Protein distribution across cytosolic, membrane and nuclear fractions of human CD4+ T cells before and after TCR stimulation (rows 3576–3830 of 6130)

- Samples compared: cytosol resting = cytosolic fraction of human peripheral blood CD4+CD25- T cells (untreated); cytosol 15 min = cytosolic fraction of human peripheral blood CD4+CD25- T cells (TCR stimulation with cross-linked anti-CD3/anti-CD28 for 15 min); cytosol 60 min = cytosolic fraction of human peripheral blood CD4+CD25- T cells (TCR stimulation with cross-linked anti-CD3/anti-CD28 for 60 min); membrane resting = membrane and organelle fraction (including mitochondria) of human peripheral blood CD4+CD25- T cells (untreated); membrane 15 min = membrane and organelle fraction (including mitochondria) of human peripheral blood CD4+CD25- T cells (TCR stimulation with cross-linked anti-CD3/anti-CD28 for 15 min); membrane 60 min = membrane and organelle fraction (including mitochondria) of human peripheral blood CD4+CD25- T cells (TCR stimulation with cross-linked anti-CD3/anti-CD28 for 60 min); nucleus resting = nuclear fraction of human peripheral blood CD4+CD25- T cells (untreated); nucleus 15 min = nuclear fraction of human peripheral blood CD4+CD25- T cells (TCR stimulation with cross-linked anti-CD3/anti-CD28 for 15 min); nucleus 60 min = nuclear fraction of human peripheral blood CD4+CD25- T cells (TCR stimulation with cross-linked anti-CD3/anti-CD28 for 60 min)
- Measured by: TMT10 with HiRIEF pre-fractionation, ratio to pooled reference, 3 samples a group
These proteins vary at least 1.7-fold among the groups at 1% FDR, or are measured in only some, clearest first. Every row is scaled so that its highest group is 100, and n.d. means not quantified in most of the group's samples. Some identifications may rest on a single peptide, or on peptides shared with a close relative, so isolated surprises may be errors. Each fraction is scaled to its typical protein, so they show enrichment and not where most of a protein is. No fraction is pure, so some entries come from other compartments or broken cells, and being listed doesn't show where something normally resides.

symbol	description	cytosol resting	cytosol 15 min	cytosol 60 min	membrane resting	membrane 15 min	membrane 60 min	nucleus resting	nucleus 15 min	nucleus 60 min
RNF214	RING finger protein 214	99	94	100	45	44	41	29	35	42
ATF7	Cyclic AMP-dependent transcription factor ATF-7	15	8	15	22	15	13	85	100	79
RPS27L	Ribosomal protein eS27-like	77	78	100	29	29	27	39	34	41
KGD4	Alpha-ketoglutarate dehydrogenase component 4	18	20	17	100	85	96	74	58	66
TSR2	Pre-rRNA-processing protein TSR2 homolog	96	100	95	35	33	31	25	29	36
CBFB	Core-binding factor subunit beta	28	46	29	20	14	21	61	100	65
COPA	Coatomer subunit alpha	99	98	100	57	57	55	40	39	41
EIF4B	Eukaryotic translation initiation factor 4B	99	100	96	38	37	32	28	26	28
METTL1	tRNA (guanine-N(7)-)-methyltransferase	94	96	100	49	49	47	24	25	27
SKI	Ski oncogene	17	12	15	19	18	17	43	58	100
GIT1	ARF GTPase-activating protein GIT1	93	91	100	43	43	40	36	36	43
SEC24D	Protein transport protein Sec24D	96	99	100	29	29	26	34	25	36
ARMH3	Armadillo-like helical domain-containing protein 3	97	100	94	41	38	33	29	31	31
DAP	Death-associated protein 1	90	100	100	32	31	27	33	27	28
C12orf43	chromosome 12 open reading frame 43	21	20	20	32	37	35	94	76	100
STK38L	Serine/threonine-protein kinase 38-like	97	98	100	34	31	30	33	36	44
MPC2	Mitochondrial pyruvate carrier 2	30	31	28	89	90	100	37	38	33
HPS5	BLOC-2 complex member HPS5	100	92	98	42	44	40	25	28	38
TSN	translin	97	99	100	54	51	51	36	34	41
TBC1D1	TBC1 domain family member 1	94	97	100	42	40	37	37	35	35
CHEK2	checkpoint kinase 2	98	100	97	62	66	68	42	41	33
RTN4	Reticulon-4	31	31	32	100	87	99	45	44	28
RPL21	Large ribosomal subunit protein eL21	99	100	97	48	49	47	43	40	45
GLS2	Glutaminase liver isoform, mitochondrial	15	18	16	85	100	94	50	51	42
AMFR	E3 ubiquitin-protein ligase AMFR	25	25	24	86	93	100	54	52	49
UBQLN2	Ubiquilin-2	99	100	98	36	39	37	23	22	34
CDC123	Translation initiation factor eIF2 assembly protein	100	88	88	29	32	24	24	30	28
FKBP4	Peptidyl-prolyl cis-trans isomerase FKBP4	96	92	100	41	41	37	35	31	34
CISD1	CDGSH iron-sulfur domain-containing protein 1	30	29	28	89	95	100	45	44	41
COG5	component of oligomeric golgi complex 5	89	97	100	77	70	72	36	39	42
MRPL24	Large ribosomal subunit protein uL24m	24	26	26	89	91	100	46	48	40
OPA3	Optic atrophy 3 protein	16	18	13	84	70	100	53	44	54
ST6GAL1	Beta-galactoside alpha-2,6-sialyltransferase 1	20	23	20	90	91	100	45	46	40
SOS2	Son of sevenless homolog 2	98	94	100	43	42	39	33	30	33
RAB3GAP1	Rab3 GTPase-activating protein catalytic subunit	100	99	96	52	54	52	33	34	39
NSUN3	tRNA (cytosine(34)-C(5))-methyltransferase, mitochondrial	20	27	15	84	95	100	51	39	38
ADGRE5	Adhesion G protein-coupled receptor E5	36	36	36	94	93	100	60	55	49
FAM20B	Glycosaminoglycan xylosylkinase	24	22	23	86	100	99	49	49	41
DNAJC3	DnaJ homolog subfamily C member 3	21	22	22	100	99	99	43	38	35
ATXN2	ataxin 2	96	91	100	57	55	58	29	33	32
DHTKD1	2-oxoadipate dehydrogenase complex component E1	24	26	23	85	91	100	44	50	36
PSEN1	presenilin 1	35	31	33	81	79	100	62	51	56
PPM1G	Protein phosphatase 1G	100	97	97	71	77	81	37	39	36
KIFAP3	Kinesin-associated protein 3	96	100	93	35	32	29	34	36	34
CCDC53	coiled-coil domain containing 53	99	93	100	42	41	38	22	22	24
ARHGAP12	Rho GTPase-activating protein 12	97	99	100	40	39	37	35	34	39
MKKS	McKusick-Kaufman syndrome	17	21	19	60	55	100	31	40	34
RAB37	Ras-related protein Rab-37	28	31	31	89	86	100	38	37	23
ASCC3	Activating signal cointegrator 1 complex subunit 3	97	99	100	42	42	40	38	38	41
TMPPE	Transmembrane protein with metallophosphoesterase domain	26	26	23	89	86	100	42	47	39
CD82	CD82 antigen	35	37	39	100	91	98	43	45	38
ZNF219	Zinc finger protein 219	23	23	20	25	28	29	78	55	100
PUS1	pseudouridylate synthase 1	38	38	39	96	92	100	48	52	39
RAB27B	Ras-related protein Rab-27B	20	17	20	90	88	100	57	53	69
KIF21A	Kinesin-like protein KIF21A	94	100	94	34	33	29	35	29	37
SLC35C1	GDP-fucose transporter 1	20	21	22	100	92	98	43	51	43
TMEM160	Transmembrane protein 160	21	21	20	62	66	74	93	67	100
PIK3R2	Phosphatidylinositol 3-kinase regulatory subunit beta	100	96	95	32	29	30	26	23	43
NUP62	Nuclear pore glycoprotein p62	33	34	35	21	23	20	86	77	100
MINOS1-NBL1	MINOS1-NBL1 readthrough	33	27	28	92	93	100	45	47	37
ZCCHC7	Zinc finger CCHC domain-containing protein 7	14	12	17	21	24	24	74	74	100
RPL32	ribosomal protein L32	87	94	100	35	34	32	33	31	32
ATP2B4	Plasma membrane calcium-transporting ATPase 4	33	32	35	99	92	100	60	57	59
PSMG3	Proteasome assembly chaperone 3	100	81	85	27	27	24	25	25	30
CD4	T-cell surface glycoprotein CD4	31	34	34	88	85	100	61	57	63
ILVBL	2-hydroxyacyl-CoA lyase 2	29	27	29	90	84	100	41	39	32
PTPN12	Tyrosine-protein phosphatase non-receptor type 12	95	100	96	36	37	30	32	31	35
SLC25A32	Solute carrier family 25 member 32	26	24	24	95	86	100	42	46	40
PRPSAP2	Phosphoribosyl pyrophosphate synthase-associated protein 2	100	97	96	37	32	32	54	47	71
MRPL44	Large ribosomal subunit protein mL44	21	20	24	94	91	100	51	51	45
DENND2D	DENN domain-containing protein 2D	33	38	36	17	19	17	100	71	80
EIF2S3	Eukaryotic translation initiation factor 2 subunit 3	98	100	98	42	42	37	49	48	60
RUNX2	runt related transcription factor 2	31	25	23	17	21	22	70	62	100
CDKAL1	Threonylcarbamoyladenosine tRNA methylthiotransferase	29	27	26	85	83	100	41	50	44
ANAPC4	Anaphase-promoting complex subunit 4	46	52	57	27	25	21	100	67	96
UBE2L6	Ubiquitin/ISG15-conjugating enzyme E2 L6	87	96	100	28	29	24	31	28	31
RPAIN	RPA-interacting protein	94	100	92	35	38	27	25	25	26
RPLP0	Large ribosomal subunit protein uL10	95	100	94	44	43	40	40	38	50
AP1S1	AP-1 complex subunit sigma-1A	96	100	96	71	70	73	35	35	37
NDUFS4	NADH dehydrogenase [ubiquinone] iron-sulfur protein 4, mitochondrial	25	26	27	96	92	100	38	38	34
EEFSEC	Selenocysteine-specific elongation factor	99	100	96	40	39	36	42	45	54
ENOSF1	enolase superfamily member 1	98	100	86	33	33	26	38	30	50
ANKS1A	Ankyrin repeat and SAM domain-containing protein 1A	96	100	95	35	36	36	26	29	39
GNPNAT1	Glucosamine 6-phosphate N-acetyltransferase	96	98	100	50	44	43	26	30	37
CAPZA2	F-actin-capping protein subunit alpha-2	99	98	100	37	38	32	38	37	43
CRK	Adapter molecule crk	92	98	91	34	34	30	91	70	100
PRPS1	Ribose-phosphate pyrophosphokinase 1	91	99	100	38	36	36	35	34	41
ABCD3	ATP-binding cassette sub-family D member 3	29	31	27	87	92	100	80	70	81
SIRT2	NAD-dependent protein deacetylase sirtuin-2	97	95	100	89	84	87	41	35	41
MYDGF	Myeloid-derived growth factor	30	30	29	88	91	100	38	37	34
PAN2	PAN2-PAN3 deadenylation complex catalytic subunit PAN2	91	98	100	44	48	47	38	34	42
AGFG2	Arf-GAP domain and FG repeat-containing protein 2	89	100	97	39	34	34	28	28	27
TCEAL4	Transcription elongation factor A protein-like 4	96	100	97	81	76	74	28	33	27
BNIP3	BCL2/adenovirus E1B 19kDa interacting protein 3	23	24	25	89	84	100	55	52	50
RAP1A	Ras-related protein Rap-1A	34	40	36	100	99	99	39	43	29
METTL26	Methyltransferase-like 26	99	100	98	32	32	26	40	30	39
STXBP3	Syntaxin-binding protein 3	34	33	35	91	90	100	52	55	46
NUDT21	Cleavage and polyadenylation specificity factor subunit 5	34	34	35	77	74	78	92	81	100
MAP3K2	Mitogen-activated protein kinase kinase kinase 2	89	95	100	32	30	26	40	30	43
FAM118B	family with sequence similarity 118 member B	91	96	100	38	42	34	22	24	29
LIAS	Lipoyl synthase, mitochondrial	25	30	25	88	93	100	51	55	56
TRIP10	Cdc42-interacting protein 4	93	93	100	38	38	31	23	25	36
EXOSC9	Exosome complex component RRP45	36	37	36	67	70	74	89	72	100
TRIM65	E3 ubiquitin-protein ligase TRIM65	95	100	96	35	36	34	31	31	38
URI1	Unconventional prefoldin RPB5 interactor 1	97	98	100	46	46	44	37	36	43
C2CD2L	Phospholipid transfer protein C2CD2L	20	19	20	94	88	90	100	92	94
DDX19A	DEAD-box helicase 19A	92	84	100	26	29	23	46	54	76
LCK	Tyrosine-protein kinase Lck	34	35	38	94	90	100	54	55	52
CXCR4	C-X-C chemokine receptor type 4	30	28	33	99	91	100	56	57	41
GRPEL2	GrpE protein homolog 2, mitochondrial	12	12	15	82	90	100	38	35	29
MGAT2	Alpha-1,6-mannosyl-glycoprotein 2-beta-N-acetylglucosaminyltransferase	23	26	21	94	93	100	43	47	48
SAMD9L	Sterile alpha motif domain-containing protein 9-like	99	100	100	46	44	43	41	42	44
RFLNB	Refilin-B	87	82	100	25	27	23	41	35	48
MTHFD2	Bifunctional methylenetetrahydrofolate dehydrogenase/cyclohydrolase, mitochondrial	28	32	27	85	90	100	42	42	45
LAP3	Cytosol aminopeptidase	100	99	96	52	53	51	30	31	34
SREK1IP1	Protein SREK1IP1	26	27	34	68	61	71	91	89	100
TEP1	Telomerase protein component 1	96	94	100	37	40	32	32	31	41
GTF2H3	general transcription factor IIH subunit 3	26	26	27	40	36	37	80	82	100
B2M	beta-2-microglobulin	15	19	20	89	100	86	40	46	31
MAP4K1	mitogen-activated protein kinase kinase kinase kinase 1	97	97	100	52	51	50	38	40	43
PPTC7	Protein phosphatase PTC7 homolog	20	18	20	90	90	100	31	38	27
RPGR	retinitis pigmentosa GTPase regulator	97	97	100	40	43	35	29	18	26
CDR2	Cerebellar degeneration-related protein 2	39	35	39	99	93	100	64	62	49
PTBP3	Polypyrimidine tract-binding protein 3	28	29	29	25	26	29	84	71	100
NOP9	Nucleolar protein 9	25	25	26	43	39	42	87	71	100
MT-CO3	Cytochrome c oxidase subunit 3	14	14	23	100	67	89	43	47	23
RBM4B	RNA-binding protein 4B	20	22	23	65	60	70	79	100	69
MTX1	Metaxin-1	26	25	25	98	88	100	47	52	43
CDK5	Cyclin-dependent kinase 5	99	100	95	42	42	40	31	32	34
ADCK1	AarF domain-containing protein kinase 1	23	21	22	90	94	100	55	51	45
OTUD4	OTU domain-containing protein 4	96	95	100	45	46	43	37	40	44
DLG3	Disks large homolog 3	35	30	34	100	90	97	59	57	53
ZC3H15	Zinc finger CCCH domain-containing protein 15	96	100	98	39	40	36	45	45	53
MRPL40	Large ribosomal subunit protein mL40	28	32	32	90	88	100	46	50	39
NFU1	NFU1 iron-sulfur cluster scaffold homolog, mitochondrial	21	19	18	96	76	100	50	43	41
CSNK1A1	Casein kinase I isoform alpha	40	38	38	34	34	33	72	67	100
KIF3B	Kinesin-like protein KIF3B	100	99	96	31	29	24	29	25	28
TRIM21	E3 ubiquitin-protein ligase TRIM21	100	97	94	28	33	31	31	37	51
RAD23A	UV excision repair protein RAD23 homolog A	90	100	94	31	30	27	30	35	37
ME1	NADP-dependent malic enzyme	100	93	83	36	34	26	44	34	66
PSMA7	Proteasome subunit alpha type-7	100	100	99	54	57	50	38	36	41
TBC1D2	TBC1 domain family member 2A	94	97	100	40	38	37	31	33	37
MRPL3	Large ribosomal subunit protein uL3m	21	24	23	96	89	100	53	53	38
ARHGEF1	Rho guanine nucleotide exchange factor 1	100	100	99	35	35	29	33	30	30
HSDL2	Hydroxysteroid dehydrogenase-like protein 2	36	34	37	94	92	100	48	54	48
GNB1L	Guanine nucleotide-binding protein subunit beta-like protein 1	96	100	92	43	40	42	38	32	37
MIS12	Protein MIS12 homolog	27	28	26	44	44	45	82	71	100
DHX57	Putative ATP-dependent RNA helicase DHX57	94	94	100	35	36	33	36	36	41
MTMR6	Phosphatidylinositol-3,5-bisphosphate 3-phosphatase MTMR6	93	94	100	34	33	31	26	27	41
TANGO6	Transport and Golgi organization protein 6 homolog	93	100	100	32	30	26	27	22	23
CIAPIN1	Anamorsin	100	100	99	33	37	31	32	27	36
PSME4	Proteasome activator complex subunit 4	96	100	97	48	51	48	34	30	40
SKAP1	Src kinase-associated phosphoprotein 1	98	100	100	70	64	66	41	41	41
CELF2	CUGBP Elav-like family member 2	24	25	26	56	62	65	100	82	97
STAT6	Signal transducer and activator of transcription 6	91	89	100	35	33	32	31	35	43
EIF4E	Eukaryotic translation initiation factor 4E	100	100	98	41	41	39	36	36	39
RPS17	ribosomal protein S17	100	99	92	36	37	34	48	40	56
KDELR2	ER lumen protein-retaining receptor 2	21	22	24	96	81	100	52	47	50
MRPL58	Large ribosomal subunit protein mL62	27	29	26	100	94	99	57	59	54
FAM210B	Protein FAM210B, mitochondrial	14	13	15	99	94	100	49	38	39
PA2G4	Proliferation-associated protein 2G4	99	100	100	57	57	49	36	35	40
BCKDK	Branched-chain alpha-ketoacid dehydrogenase kinase	27	25	28	89	82	85	100	77	93
ATG9A	Autophagy-related protein 9A	27	23	25	83	89	100	35	38	32
ATF1	Cyclic AMP-dependent transcription factor ATF-1	23	23	26	42	45	44	85	99	100
EXOC5	Exocyst complex component 5	99	100	98	52	55	55	37	36	38
KBTBD2	kelch repeat and BTB domain containing 2	99	100	92	41	41	39	26	33	33
CHPT1	Cholinephosphotransferase 1	25	21	21	88	100	86	44	57	38
SMYD3	Histone-lysine N-methyltransferase SMYD3	100	86	84	36	37	34	25	31	35
TRIAP1	TP53-regulated inhibitor of apoptosis 1	13	13	14	97	78	100	26	29	22
HNRNPC	Heterogeneous nuclear ribonucleoproteins C1/C2	11	9	12	20	18	17	80	97	100
BLOC1S5	Biogenesis of lysosome-related organelles complex 1 subunit 5	93	100	92	55	54	51	33	33	33
STK17A	Serine/threonine-protein kinase 17A	93	100	98	25	26	23	15	24	24
PPP4R1	Serine/threonine-protein phosphatase 4 regulatory subunit 1	100	94	96	31	34	27	28	30	28
TOM1	Target of Myb1 membrane trafficking protein	100	98	99	39	35	33	40	42	52
ENSP00000480176.1	selenoprotein M	25	28	30	94	87	100	35	36	24
WDR24	GATOR2 complex protein WDR24	29	27	32	43	41	44	75	89	100
PDP2	[Pyruvate dehydrogenase [acetyl-transferring]]-phosphatase 2, mitochondrial	17	17	17	60	61	69	93	72	100
PFAS	Phosphoribosylformylglycinamidine synthase	95	100	97	32	33	28	35	27	37
FAS	Tumor necrosis factor receptor superfamily member 6	30	28	28	83	86	100	54	54	44
CIAO2A	Cytosolic iron-sulfur assembly component 2A	99	100	100	28	29	24	23	23	30
NT5DC3	5'-nucleotidase domain-containing protein 3	34	34	25	89	91	100	49	40	39
GBP5	Guanylate-binding protein 5	75	74	73	91	95	100	41	45	32
PTBP1	polypyrimidine tract binding protein 1	25	24	25	42	46	47	78	79	100
GGA1	ADP-ribosylation factor-binding protein GGA1	99	100	99	33	31	27	31	27	36
EIF5A2	eukaryotic translation initiation factor 5A2	94	100	91	48	46	46	31	29	24
ITFG1	T-cell immunomodulatory protein	24	24	19	90	100	98	62	56	68
MED8	Mediator of RNA polymerase II transcription subunit 8	29	30	29	59	57	62	100	99	95
TGFBR2	TGF-beta receptor type-2	97	100	99	54	52	50	29	31	32
CDS2	Phosphatidate cytidylyltransferase 2	23	23	25	87	88	100	48	50	36
RNASEH2B	Ribonuclease H2 subunit B	98	93	100	55	54	56	31	31	34
ACTR1A	Alpha-centractin	97	100	96	29	30	27	35	36	38
NUCKS1	Nuclear ubiquitous casein and cyclin-dependent kinase substrate 1	100	91	95	54	56	51	35	32	35
THAP4	Peroxynitrite isomerase THAP4	95	74	100	33	35	29	50	45	62
NR3C1	Glucocorticoid receptor	98	100	92	53	55	52	37	35	43
XPO6	Exportin-6	93	98	100	31	31	26	32	28	32
PSMC4	26S proteasome regulatory subunit 6B	98	100	100	51	51	48	40	42	40
CDK9	Cyclin-dependent kinase 9	30	26	30	74	67	77	82	81	100
NEK7	Serine/threonine-protein kinase Nek7	99	97	100	37	41	33	47	42	51
LAPTM5	Lysosomal-associated transmembrane protein 5	25	25	23	80	83	100	34	32	22
PAFAH1B3	Platelet-activating factor acetylhydrolase IB subunit alpha1	95	100	93	37	35	28	35	32	35
TMEM230	Transmembrane protein 230	22	21	21	98	98	100	32	34	31
UBE2Q1	Ubiquitin-conjugating enzyme E2 Q1	100	99	99	35	36	33	31	34	43
TRAPPC13	Trafficking protein particle complex subunit 13	92	90	100	42	44	38	27	29	25
NENF	Neudesin	32	34	31	98	100	89	33	32	21
FYCO1	FYVE and coiled-coil domain-containing protein 1	97	100	98	57	60	57	40	39	43
COPS8	COP9 signalosome subunit 8	94	100	95	47	46	45	33	32	30
APOBEC3F	DNA dC->dU-editing enzyme APOBEC-3F	83	86	76	39	34	33	77	69	100
VMP1	Vacuole membrane protein 1	26	26	25	100	83	96	40	41	33
ZNF827	zinc finger protein 827	10	9	11	21	20	21	80	52	100
TMUB1	transmembrane and ubiquitin like domain containing 1	30	32	39	98	87	100	59	51	56
DIP2B	Disco-interacting protein 2 homolog B	96	100	95	42	43	41	34	39	52
ABCB10	ATP-binding cassette sub-family B member 10, mitochondrial	21	23	26	91	84	100	34	44	28
PC	Pyruvate carboxylase, mitochondrial	38	39	42	93	91	100	59	55	66
RABL6	Rab-like protein 6	91	100	94	46	40	37	25	23	29
RECK	Reversion-inducing cysteine-rich protein with Kazal motifs	33	30	34	99	99	100	55	57	37
TBC1D17	TBC1 domain family member 17	93	93	100	33	33	30	33	30	36
SLC30A7	Zinc transporter 7	28	24	32	98	88	100	50	52	40
APOO	apolipoprotein O	26	24	25	78	89	100	37	40	22
RPS23	Small ribosomal subunit protein uS12	96	92	100	38	39	34	49	43	61
RAB11FIP5	Rab11 family-interacting protein 5	34	30	30	64	69	72	91	81	100
HNRNPH1	Heterogeneous nuclear ribonucleoprotein H	24	23	24	40	38	48	95	80	100
ARPC1B	actin related protein 2/3 complex subunit 1B	100	99	99	37	36	32	44	44	57
ITSN2	Intersectin-2	97	94	100	64	64	63	39	42	42
RAB18	Ras-related protein Rab-18	29	29	33	100	91	99	40	43	38
NPC2	NPC intracellular cholesterol transporter 2	97	100	91	47	43	47	25	26	26
AP3M2	adaptor related protein complex 3 mu 2 subunit	84	96	100	35	38	36	26	27	17
NDUFB4	NADH dehydrogenase [ubiquinone] 1 beta subcomplex subunit 4	31	34	36	91	92	100	46	43	33
ITPRIP	Inositol 1,4,5-trisphosphate receptor-interacting protein	32	28	29	94	99	100	44	48	40
FHIP2A	FHF complex subunit HOOK interacting protein 2A	99	100	97	46	46	44	33	35	37
IBA57	Iron-sulfur cluster assembly factor IBA57, mitochondrial	20	20	24	86	88	100	43	47	46
RPAP3	RNA polymerase II-associated protein 3	100	98	97	52	52	50	40	39	45
MRTO4	mRNA turnover protein 4 homolog	58	60	56	32	35	33	76	68	100
NOTCH2	Neurogenic locus notch homolog protein 2	30	31	30	100	88	98	55	59	54
PECAM1	Platelet endothelial cell adhesion molecule	33	36	35	89	86	100	45	46	37
LANCL1	Glutathione S-transferase LANCL1	99	95	100	40	41	37	39	37	45
MTFR1L	Mitochondrial fission regulator 1-like	26	23	34	95	89	100	43	49	46
PIGS	GPI-anchor transamidase component PIGS	28	29	30	93	87	100	43	41	36
LNPEP	Leucyl-cystinyl aminopeptidase	35	37	38	94	90	100	63	67	65
IRGQ	Immunity-related GTPase family Q protein	100	100	89	41	40	40	27	32	40
THADA	tRNA (32-2'-O)-methyltransferase regulator THADA	100	100	98	41	36	38	32	34	33
ITGA6	integrin subunit alpha 6	25	22	27	83	87	100	44	49	58
ECHDC2	Enoyl-CoA hydratase domain-containing protein 2, mitochondrial	30	31	33	100	96	100	50	58	47
COLGALT1	Procollagen galactosyltransferase 1	31	30	33	95	93	100	48	47	48
CCDC134	Coiled-coil domain-containing protein 134	26	25	26	88	83	100	51	46	41
PTPA	Serine/threonine-protein phosphatase 2A activator	91	97	100	36	36	30	31	26	33
DIAPH2	diaphanous related formin 2	95	93	100	37	35	32	34	33	42
TIAM1	Rho guanine nucleotide exchange factor TIAM1	100	97	92	52	57	59	42	37	41
MKNK1	MAP kinase interacting serine/threonine kinase 1	97	100	93	32	31	26	16	18	23
USO1	General vesicular transport factor p115	96	96	100	60	58	52	34	32	36
DAAM1	Disheveled-associated activator of morphogenesis 1	24	26	26	92	92	100	58	55	53
FAM65B	family with sequence similarity 65 member B	89	99	100	43	39	32	31	34	41
ABHD17A	Alpha/beta hydrolase domain-containing protein 17A	34	30	29	92	81	100	42	45	38
CEMIP2	Cell surface hyaluronidase CEMIP2	30	32	29	91	86	100	60	60	59
CAMK2G	Calcium/calmodulin-dependent protein kinase type II subunit gamma	92	98	100	36	41	34	30	33	28
HMGXB3	HMG-box containing 3	21	26	25	24	26	29	90	64	100